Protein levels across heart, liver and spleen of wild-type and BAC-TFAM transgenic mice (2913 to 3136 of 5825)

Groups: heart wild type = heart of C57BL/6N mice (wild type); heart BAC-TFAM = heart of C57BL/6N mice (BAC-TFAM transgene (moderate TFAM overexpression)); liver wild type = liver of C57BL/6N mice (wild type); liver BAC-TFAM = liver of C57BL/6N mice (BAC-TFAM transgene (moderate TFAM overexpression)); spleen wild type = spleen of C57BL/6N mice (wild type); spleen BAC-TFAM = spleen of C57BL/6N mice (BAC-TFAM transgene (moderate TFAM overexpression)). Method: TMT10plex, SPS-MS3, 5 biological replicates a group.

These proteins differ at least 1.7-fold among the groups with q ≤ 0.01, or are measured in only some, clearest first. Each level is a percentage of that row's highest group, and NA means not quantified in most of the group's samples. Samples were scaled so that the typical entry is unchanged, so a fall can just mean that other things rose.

symbol	protein	heart wild type	heart BAC-TFAM	liver wild type	liver BAC-TFAM	spleen wild type	spleen BAC-TFAM
Acy1	Aminoacylase-1	55	61	84	100	20	20
Ints12	Integrator complex subunit 12	24	25	27	27	100	99
Mdh1	Malate dehydrogenase, cytoplasmic	100	91	27	28	19	18
Gmeb1	Glucocorticoid modulatory element-binding protein 1	24	22	20	20	100	97
Glrx3	Glutaredoxin-3	89	100	59	65	24	26
Sar1b	Small COPII coat GTPase SAR1B	22	31	99	100	8	9
Rsrc2	Arginine/serine-rich coiled-coil protein 2	21	15	55	56	100	96
Tada3	Transcriptional adapter 3	10	11	14	14	100	100
Rprd1a	Regulation of nuclear pre-mRNA domain-containing protein 1A	18	20	100	94	64	77
Prp4k	Serine/threonine-protein kinase PRP4 homolog	27	28	40	38	95	100
Dbi	Acyl-CoA-binding protein	85	79	100	83	19	19
Npr1	Atrial natriuretic peptide receptor 1	14	13	98	100	NA	NA
Riok3	Serine/threonine-protein kinase RIO3	94	100	21	23	31	29
Dyrk1a	Dual specificity tyrosine-phosphorylation-regulated kinase 1A	10	9	NA	NA	100	97
Med10	Mediator of RNA polymerase II transcription subunit 10	NA	NA	17	12	100	97
Sdccag8	Serologically defined colon cancer antigen 8 homolog	NA	NA	11	9	92	100
Zwint	Outer kinetochore KNL1 complex subunit ZWINT	NA	NA	12	11	100	92
Aspscr1	Tether containing UBX domain for GLUT4	28	31	100	92	27	27
Triap1	TP53-regulated inhibitor of apoptosis 1	97	100	28	25	26	27
Xdh	Xanthine dehydrogenase/oxidase	35	34	98	100	19	18
Hdac6	Protein deacetylase HDAC6	27	27	100	99	34	36
Tada2b	Transcriptional adaptor 2B	NA	NA	14	12	95	100
Fam114a1	Protein Noxp20	28	24	100	99	61	61
Tanc1	Protein TANC1	20	18	92	100	55	68
Rps27a	Ubiquitin-ribosomal protein eS31 fusion protein	49	43	100	74	19	17
Lad1	Ladinin-1	NA	NA	100	83	8	7
Tab3	TGF-beta-activated kinase 1 and MAP3K7-binding protein 3	100	99	25	23	100	86
Hdac1	Histone deacetylase 1	23	19	90	94	93	100
Smarca5	SWI/SNF-related matrix-associated actin-dependent regulator of chromatin subfamily A member 5	20	23	42	43	93	100
Huwe1	E3 ubiquitin-protein ligase HUWE1	90	100	44	45	28	29
Togaram1	TOG array regulator of axonemal microtubules protein 1	59	100	9	5	NA	NA
Pja1	E3 ubiquitin-protein ligase Praja-1	52	50	100	98	20	22
Cops7a	COP9 signalosome complex subunit 7a	100	90	57	57	19	20
Rit1	GTP-binding protein Rit1	100	98	NA	NA	22	25
Dnaaf10	Dynein axonemal assembly factor 10	27	27	28	32	100	95
Syne3	Nesprin-3	20	19	NA	NA	100	94
Cuta	Protein CutA	100	100	47	45	20	21
Usp19	Ubiquitin carboxyl-terminal hydrolase 19	100	100	55	52	31	32
Hira	Protein HIRA	88	100	11	13	43	42
Zbtb8os	Protein archease	16	15	94	100	27	32
Exoc3	Exocyst complex component 3	17	16	91	100	63	67
Arhgdia	Rho GDP-dissociation inhibitor 1	100	96	28	24	42	52
Sptb	Spectrin beta chain	89	100	16	26	66	60
Psmb8	Proteasome subunit beta type-8	14	19	79	100	86	96
Igfbp3	Insulin-like growth factor-binding protein 3	16	11	98	100	NA	NA
Snx4	Sorting nexin-4	30	31	98	100	68	67
Fam210a	Protein FAM210A	91	100	11	11	NA	NA
Gcn1	Stalled ribosome sensor GCN1	23	27	100	97	88	87
Klc1	Kinesin light chain 1	96	100	26	26	95	94
Rfx5	DNA-binding protein Rfx5	NA	NA	16	16	100	100
Trmt10a	tRNA methyltransferase 10 homolog A	34	100	4	4	26	24
Aldh16a1	Aldehyde dehydrogenase family 16 member A1	23	24	82	100	40	37
Snap91	Clathrin coat assembly protein AP180	100	93	NA	NA	18	16
S100a4	Protein S100-A4	24	21	12	16	100	86
Dpysl3	Dihydropyrimidinase-related protein 3	100	94	26	28	86	77
Gm20425		100	71	60	59	20	19
Ube2g1	Ubiquitin-conjugating enzyme E2 G1	NA	NA	88	100	7	8
Stx18	Syntaxin-18	29	20	100	98	33	31
Exoc5	Exocyst complex component 5	15	23	13	16	100	100
Rbm15b	Putative RNA-binding protein 15B	NA	NA	17	16	89	100
Chchd2	Coiled-coil-helix-coiled-coil-helix domain-containing protein 2	100	82	35	35	22	18
Ruvbl2	RuvB-like 2	25	28	66	72	100	98
Gss	Glutathione synthetase	30	37	88	100	18	18
Dync1li1	Cytoplasmic dynein 1 light intermediate chain 1	92	100	38	33	29	26
Glyr1	Cytokine-like nuclear factor N-PAC	22	21	60	67	97	100
Washc3	WASH complex subunit 3	24	22	43	40	98	100
Kdm6a	Lysine-specific demethylase 6A	16	17	17	20	100	94
Tradd	Tumor necrosis factor receptor type 1-associated DEATH domain protein	NA	NA	22	25	100	100
Gpbp1l1	Vasculin-like protein 1	NA	NA	95	100	18	15
Copg1	Coatomer subunit gamma-1	24	27	100	98	26	26
Tia1	Cytotoxic granule associated RNA binding protein TIA1	30	28	19	19	82	100
Smarca2	SWI/SNF-related matrix-associated actin-dependent regulator of chromatin subfamily A member 2	21	22	58	58	88	100
Stap2	Signal-transducing adaptor protein 2	94	100	41	45	25	17
Fabp7	Fatty acid-binding protein, brain	NA	NA	100	92	16	16
Prkci	Protein kinase C iota type	NA	NA	100	83	12	14
P4hb	Protein disulfide-isomerase	24	26	100	94	26	27
Ncbp2	Nuclear cap-binding protein subunit 2	13	16	39	29	99	100
Hrg	Histidine-rich glycoprotein	93	100	57	35	22	17
C2cd6	Cation channel sperm-associated targeting subunit tau	90	100	14	16	NA	NA
Atrx	Transcriptional regulator ATRX	31	28	31	32	97	100
Fam171a2	Protein FAM171A2	NA	NA	75	100	13	12
Tacc1	Transforming acidic coiled-coil-containing protein 1	48	47	28	28	100	91
Luc7l3	Luc7-like protein 3	33	32	27	25	95	100
Gimap6	GTPase IMAP family member 6	NA	NA	13	12	99	100
Tlr3	Toll-like receptor 3	NA	NA	9	11	91	100
Kpna3	Importin subunit alpha-4	37	36	100	95	29	26
Tjp1	Zona occludens protein 1	93	97	98	100	31	29
Hdhd2	Haloacid dehalogenase-like hydrolase domain-containing protein 2	100	88	37	36	26	26
Erh	Enhancer of rudimentary homolog	16	19	51	61	91	100
Eif2s2	Eukaryotic translation initiation factor 2 subunit 2	56	57	99	100	32	33
Phf23	PHD finger protein 23	NA	NA	17	17	100	98
Ppp1r3d	Protein phosphatase 1 regulatory subunit	91	100	NA	NA	9	9
Iah1	Isoamyl acetate-hydrolyzing esterase 1 homolog	14	22	70	100	4	6
Zc3hav1	Zinc finger CCCH-type antiviral protein 1	23	21	33	30	100	90
Gstm2	Glutathione S-transferase Mu 2	86	97	100	100	14	19
Iqsec1	IQ motif and SEC7 domain-containing protein 1	NA	NA	23	24	96	100
Scmh1	Polycomb protein SCMH1	23	14	NA	NA	96	100
Capn2	Calpain-2 catalytic subunit	100	96	22	21	35	40
Sbno1	Protein strawberry notch homolog 1	27	26	41	43	97	100
Ostm1	Osteopetrosis-associated transmembrane protein 1	100	65	17	13	52	47
Psme3ip1	PSME3-interacting protein	17	14	37	34	100	100
Utp4	U3 small nucleolar RNA-associated protein 4 homolog	NA	NA	18	16	95	100
Egfl7	Epidermal growth factor-like protein 7	100	82	NA	NA	14	12
Lap3	Cytosol aminopeptidase	79	78	100	97	31	30
Ralgapa2	Ral GTPase-activating protein subunit alpha-2	99	100	67	66	28	27
Cenpv	Centromere protein V	37	34	99	100	22	19
Vinac1	Vinculin/alpha-catenin family member 1	60	100	3	4	9	10
Dnaja1	DnaJ homolog subfamily A member 1	23	24	100	89	18	18
Zfc3h1	Zinc finger, C3H1-type containing	NA	NA	25	22	100	95
Ttc38	Tetratricopeptide repeat protein 38	21	26	100	97	16	16
Tmem205	Transmembrane protein 205	21	20	73	100	12	11
Tprg1l	Tumor protein p63-regulated gene 1-like protein	24	26	31	40	100	87
Ppm1a	Protein phosphatase 1A	99	100	81	81	33	33
Tor1aip2	Torsin-1A-interacting protein 2	NA	NA	99	100	12	14
Cux1	Homeobox protein cut-like 1	30	33	23	24	100	95
Habp2	Factor VII-activating protease	NA	NA	17	15	93	100
Tmed2	Transmembrane emp24 domain-containing protein 2	NA	NA	80	100	4	5
Emc4	ER membrane protein complex subunit 4	20	18	90	100	20	21
Lcmt1	Leucine carboxyl methyltransferase 1	100	94	35	37	14	16
Hmgb1	High mobility group protein B1	100	98	45	45	26	26
Api5	Apoptosis inhibitor 5	19	24	50	51	95	100
Rpl36	Large ribosomal subunit protein eL36	54	44	100	74	17	19
Timm10	Mitochondrial import inner membrane translocase subunit Tim10	95	100	38	35	26	25
Ina	Alpha-internexin	97	100	NA	NA	14	12
Cwc27	Spliceosome-associated protein CWC27 homolog	23	27	80	80	93	100
Ehmt2	Histone-lysine N-methyltransferase EHMT2	NA	NA	23	24	100	97
Tjap1	Tight junction-associated protein 1	20	23	23	25	100	91
Nsun5	28S rRNA (cytosine-C(5))-methyltransferase	NA	NA	18	19	95	100
Rrp9	U3 small nucleolar RNA-interacting protein 2	21	22	NA	NA	100	98
S100a11	Protein S100-A11	64	38	13	11	100	86
Stard13	StAR-related lipid transfer protein 13	17	21	100	88	NA	NA
Polr2e	DNA-directed RNA polymerases I, II, and III subunit RPABC1	29	29	29	32	100	94
Phf6	PHD finger protein 6	NA	NA	24	27	98	100
Itgb5	Integrin beta-5	41	42	26	25	90	100
Rilpl1	RILP-like protein 1	94	100	NA	NA	17	17
Sfn	14-3-3 protein sigma	29	32	21	23	100	86
Iba57	Iron-sulfur cluster assembly factor IBA57, mitochondrial	100	98	20	20	37	38
Tgfbr2	TGF-beta receptor type-2	NA	NA	100	100	16	15
Dtx3l	E3 ubiquitin-protein ligase DTX3L	23	23	100	91	40	40
Zc3h14	Zinc finger CCCH domain-containing protein 14	25	25	52	50	99	100
Tpm3	Tropomyosin 3, gamma	75	100	19	17	40	39
Rarres2	Retinoic acid receptor responder protein 2	NA	NA	79	100	16	17
Wnk2	Serine/threonine-protein kinase WNK2	97	100	19	20	NA	NA
Pcp4l1	Purkinje cell protein 4-like protein 1	100	92	21	20	13	14
Hltf	Helicase-like transcription factor	53	49	28	29	100	100
Msi2	RNA-binding protein Musashi homolog 2	95	100	25	27	12	15
Cd47	Leukocyte surface antigen CD47	NA	NA	10	11	100	87
Zmat2	Zinc finger matrin-type protein 2	24	27	60	63	100	91
Ankhd1	Ankyrin repeat and KH domain containing 1	33	33	85	81	97	100
Azgp1	Zinc-alpha-2-glycoprotein	92	100	55	59	15	16
Ptpn9	Tyrosine-protein phosphatase non-receptor type 9	42	46	20	22	92	100
Mapkap1	Target of rapamycin complex 2 subunit MAPKAP1	NA	NA	90	100	21	17
Nsun2	RNA cytosine C(5)-methyltransferase NSUN2	23	26	92	99	100	97
Cbx8	Chromobox protein homolog 8	NA	NA	30	31	94	100
Surf6	Surfeit locus protein 6	28	26	37	31	93	100
Htatip2	Protein HTATIP2	21	24	90	100	24	23
Sf3b1	Splicing factor 3B subunit 1	33	36	99	100	95	99
Ddost	Dolichyl-diphosphooligosaccharide--protein glycosyltransferase 48 kDa subunit	85	88	89	100	22	22
Dpy30	Protein dpy-30 homolog	57	50	13	9	100	82
5031439G07Rik	Uncharacterized protein KIAA0930 homolog	NA	NA	21	22	100	98
Sptbn1	Spectrin beta chain, non-erythrocytic 1	94	100	35	35	31	34
Cenpa	Histone H3-like centromeric protein A	NA	NA	12	11	100	93
Ric8a	Chaperone Ric-8A	54	54	19	21	100	92
Tra2a	Transformer-2 protein homolog alpha	24	23	80	93	100	85
Uggt1	UDP-glucose:glycoprotein glucosyltransferase 1	24	27	98	100	63	69
Cnpy2	Protein canopy homolog 2	50	48	100	99	25	28
Snrpf	Small nuclear ribonucleoprotein F	100	83	20	19	62	57
Tsg101	Tumor susceptibility gene 101 protein	99	100	59	58	30	30
Atp1b3	Sodium/potassium-transporting ATPase subunit beta-3	67	51	100	94	16	18
Cltb	Clathrin light chain B	100	79	49	50	25	23
Appl2	DCC-interacting protein 13-beta	94	100	32	37	24	29
Srp68	Signal recognition particle subunit SRP68	25	26	100	100	25	27
Jund	Transcription factor JunD	21	18	NA	NA	100	92
Ap2a2	AP-2 complex subunit alpha-2	28	24	100	99	84	74
Polr3d	DNA-directed RNA polymerase III subunit RPC4	10	11	28	30	79	100
Pabpc4	Polyadenylate-binding protein	97	100	47	31	21	20
Gfer	FAD-linked sulfhydryl oxidase ALR	100	88	76	61	20	23
Sh2d4a	SH2 domain-containing protein 4A	100	99	59	60	14	16
Rbms1	RNA-binding motif, single-stranded-interacting protein 1	48	32	16	10	100	93
Spr	Sepiapterin reductase	97	100	44	40	24	26
Arpc2	Actin-related protein 2/3 complex subunit 2	12	15	64	76	100	89
Pla2g7	Platelet-activating factor acetylhydrolase	25	24	19	25	100	100
Dhx8	ATP-dependent RNA helicase DHX8	NA	NA	23	23	100	93
Fgr	Tyrosine-protein kinase Fgr	17	16	100	93	76	78
Tmcc2	Transmembrane and coiled-coil domains protein 2	NA	NA	9	9	100	97
Ctnnbl1	Beta-catenin-like protein 1	27	27	56	62	100	100
Borcs6	BLOC-1-related complex subunit 6	100	95	25	23	33	34
Prpf40a	Pre-mRNA-processing factor 40 homolog A	24	26	100	89	49	54
Snip1	Smad nuclear-interacting protein 1	NA	NA	21	21	100	95
Capn1	Calpain-1 catalytic subunit	91	100	19	19	75	88
Mtmr14	Phosphatidylinositol-3,5-bisphosphate 3-phosphatase MTMR14	28	28	23	21	100	100
Creb1	Cyclic AMP-responsive element-binding protein 1	22	23	54	53	97	100
Sigirr	Single Ig IL-1-related receptor	NA	NA	18	21	100	94
Atp6v1h	V-type proton ATPase subunit H	30	30	53	60	100	100
Cmbl	Carboxymethylenebutenolidase homolog	28	45	75	100	11	11
Uqcc1	Ubiquinol-cytochrome c reductase complex assembly factor 1	84	100	11	12	NA	NA
Nacc1	Nucleus accumbens-associated protein 1	NA	NA	9	9	96	100
Map2k7	Dual specificity mitogen-activated protein kinase kinase 7	22	24	98	100	31	28
Cog8	Conserved oligomeric Golgi complex subunit 8	NA	NA	100	92	10	12
Hyou1	Hypoxia up-regulated protein 1	21	23	100	86	48	53
Pcbp3	Poly(rC)-binding protein 3	42	40	12	12	100	97
Diablo	Diablo IAP-binding mitochondrial protein	100	91	15	12	26	29
Ccdc91	Coiled-coil domain-containing protein 91	26	16	92	100	46	46
Alpl	Alkaline phosphatase, tissue-nonspecific isozyme	96	100	NA	NA	19	18
Rtn1	Reticulon-1	NA	NA	19	18	100	100
Uckl1	Uridine-cytidine kinase-like 1	58	68	24	25	95	100
Tagln	Transgelin	100	80	13	16	65	62
Plin5	Perilipin-5	88	100	21	14	NA	NA
Tf	Serotransferrin	100	59	13	16	32	26
Eif4g3	Eukaryotic translation initiation factor 4 gamma 3	28	27	84	81	96	100
Erp29	Endoplasmic reticulum resident protein 29	20	19	94	68	100	93
Ube2r2	Ubiquitin-conjugating enzyme E2 R2	71	76	91	100	19	16
Flna	Filamin-A	95	80	26	27	100	94
Ppp1r37	Protein phosphatase 1 regulatory subunit 37	NA	NA	9	11	100	98
Prkab2	5'-AMP-activated protein kinase subunit beta-2	68	100	14	16	18	17
Clasp2	CLIP-associating protein 2	98	88	29	25	100	93
Gtf3c4	General transcription factor 3C polypeptide 4	NA	NA	19	24	92	100
Prkaca	cAMP-dependent protein kinase catalytic subunit alpha	93	100	49	55	25	29
Anxa1	Annexin A1	100	90	22	22	82	75
Ppp3ca	Protein phosphatase 3 catalytic subunit alpha	91	100	25	23	48	51
Nme1	Nucleoside diphosphate kinase A	36	32	100	98	21	18
Shoc2	Leucine-rich repeat protein SHOC-2	90	100	39	36	31	28
Ruvbl1	RuvB-like 1	27	26	32	34	100	94
Otulin	Ubiquitin thioesterase otulin	21	20	97	89	79	100